Title: Proteome of human MDA-MB-231 breast cancer cells lacking ISG15, UBE2L6 or USP18

ISG15 is a ubiquitin-like modifier that is attached to target proteins (ISGylation) with the help of the E2 enzyme UBE2L6 (UBC8) and removed by the protease USP18. Whole-cell proteomes were compared between unmodified MDA-MB-231 breast cancer cells and CRISPR knockout clones lacking ISG15, UBE2L6 or USP18. The cells were not stimulated with interferon. Removing ISG15 or UBE2L6 abolishes ISGylation, while removing USP18 increases it.

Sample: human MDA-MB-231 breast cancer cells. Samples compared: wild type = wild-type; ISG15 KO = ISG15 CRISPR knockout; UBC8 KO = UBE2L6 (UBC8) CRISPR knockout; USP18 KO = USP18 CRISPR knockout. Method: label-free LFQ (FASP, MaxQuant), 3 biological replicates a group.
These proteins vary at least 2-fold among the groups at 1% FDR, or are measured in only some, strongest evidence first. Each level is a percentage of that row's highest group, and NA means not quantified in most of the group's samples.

ISG15: wild type = 56, ISG15 KO = <1, UBC8 KO = 76, USP18 KO = 100; ARHGDIB: wild type = 3, ISG15 KO = 27, UBC8 KO = 7, USP18 KO = 100; NGFR: wild type = 67, ISG15 KO = 40, UBC8 KO = 5, USP18 KO = 100; CLIC2: wild type = 5, ISG15 KO = 42, UBC8 KO = 100, USP18 KO = 34; MYH10: wild type = 42, ISG15 KO = 5, UBC8 KO = 4, USP18 KO = 100; TYMP: wild type = 81, ISG15 KO = 100, UBC8 KO = 73, USP18 KO = 10; PYGO2: wild type = 13, ISG15 KO = 9, UBC8 KO = 100, USP18 KO = NA; NDUFAF5: wild type = 11, ISG15 KO = 18, UBC8 KO = 100, USP18 KO = 16; ADAM8: wild type = 100, ISG15 KO = 93, UBC8 KO = 12, USP18 KO = 54; HIGD2A: wild type = 41, ISG15 KO = 30, UBC8 KO = 100, USP18 KO = 22; ATR: wild type = 63, ISG15 KO = 88, UBC8 KO = 20, USP18 KO = 100; ACOX3: wild type = 19, ISG15 KO = 46, UBC8 KO = 100, USP18 KO = 45; PDE4DIP: wild type = 89, ISG15 KO = 100, UBC8 KO = 20, USP18 KO = 88; KCTD7: wild type = 30, ISG15 KO = 22, UBC8 KO = 100, USP18 KO = 26; ADGRF5: wild type = 74, ISG15 KO = 100, UBC8 KO = 25, USP18 KO = 46; ICOSLG: wild type = 53, ISG15 KO = 24, UBC8 KO = 100, USP18 KO = 26; LCN2: wild type = 100, ISG15 KO = 32, UBC8 KO = 70, USP18 KO = 36; TMEM126A: wild type = 43, ISG15 KO = 42, UBC8 KO = 100, USP18 KO = 33; AKR1C3: wild type = 38, ISG15 KO = 100, UBC8 KO = 61, USP18 KO = 72; MAOA: wild type = 36, ISG15 KO = 49, UBC8 KO = 74, USP18 KO = 100.
OPLAH: wild type = 100, ISG15 KO = 48, UBC8 KO = 38, USP18 KO = 31; SQSTM1: wild type = 44, ISG15 KO = 32, UBC8 KO = 100, USP18 KO = 36; WDR37: wild type = 100, ISG15 KO = 90, UBC8 KO = 35, USP18 KO = 75; SLC37A2: wild type = 80, ISG15 KO = 34, UBC8 KO = 100, USP18 KO = 48; ANLN: wild type = 85, ISG15 KO = 88, UBC8 KO = 47, USP18 KO = 100; TPP1: wild type = 74, ISG15 KO = 42, UBC8 KO = 100, USP18 KO = 48; PNPLA6: wild type = 55, ISG15 KO = 49, UBC8 KO = 100, USP18 KO = 49; TOP2A: wild type = 91, ISG15 KO = 98, UBC8 KO = 49, USP18 KO = 100; SAA2: wild type = 40, ISG15 KO = 44, UBC8 KO = 100, USP18 KO = 53; SERPINE1: wild type = 57, ISG15 KO = 48, UBC8 KO = 100, USP18 KO = 55; PTCD1: wild type = 53, ISG15 KO = 44, UBC8 KO = 100, USP18 KO = 50; WDHD1: wild type = 77, ISG15 KO = 100, UBC8 KO = 45, USP18 KO = 88; ATAD3B: wild type = 51, ISG15 KO = 44, UBC8 KO = 100, USP18 KO = 48; NAPRT: wild type = 69, ISG15 KO = 47, UBC8 KO = 100, USP18 KO = 49; FLAD1: wild type = 48, ISG15 KO = 44, UBC8 KO = 100, USP18 KO = 48; TMEM33: wild type = 49, ISG15 KO = 47, UBC8 KO = 100, USP18 KO = 65.

ISG15 itself was not detected in the ISG15 knockout and was highest in the USP18 knockout, as expected when deconjugation is lost. Each knockout is a separate CRISPR clone, so changes confined to one line, such as the high ARHGDIB in USP18-deficient cells, may reflect clonal variation rather than ISGylation.